# Anionic metabolites in plasma of young, aged, normal-diet and high-fat-diet C57BL/6 mice

Plasma from C57BL/6 mice was profiled by capillary electrophoresis time-of-flight mass spectrometry for charged small molecules, here the anionic panel of organic acids, sugar phosphates and nucleotides. Two contrasts were built in: young mice (7–16 weeks) against aged mice (over 100 weeks), and mice kept on a normal chow diet against mice fed a high-fat diet for two months. The young and normal-diet animals are separate cohorts, so the meaningful comparisons are aged against young and high-fat against normal diet.

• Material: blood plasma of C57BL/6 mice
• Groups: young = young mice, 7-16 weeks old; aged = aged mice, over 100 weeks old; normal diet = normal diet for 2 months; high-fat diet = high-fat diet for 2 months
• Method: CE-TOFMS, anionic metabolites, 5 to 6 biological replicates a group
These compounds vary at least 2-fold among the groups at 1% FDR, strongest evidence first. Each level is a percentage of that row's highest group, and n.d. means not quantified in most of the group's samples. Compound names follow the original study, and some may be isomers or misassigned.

| name | young | aged | normal diet | high-fat diet |
| --- | --- | --- | --- | --- |
| Indoxyl sulfate | 87 | 22 | 100 | 30 |
| trans-Aconitic acid | 49 | 26 | 46 | 100 |
| Itaconic acid | 31 | 100 | 39 | 47 |
| Ribulose 5-phosphate | 100 | 33 | 42 | 65 |
| Phenaceturic acid | 34 | 36 | 100 | 34 |
| Homovanillic acid | 84 | 45 | 76 | 100 |
| Fumaric acid | 91 | 43 | 100 | 68 |
| Glycerol 3-phosphate | 62 | 45 | 85 | 100 |

Indoxyl sulfate, a uremic toxin made in the liver from indole that gut bacteria release from tryptophan, is much lower in aged and high-fat-fed mice than in either young or normal-diet controls. Itaconic acid, an immunometabolite produced by activated macrophages, peaks in aged plasma. The phenylacetate conjugate phenaceturic acid is highest in the normal-diet group, consistent with diet and gut microbes shaping several of these anions.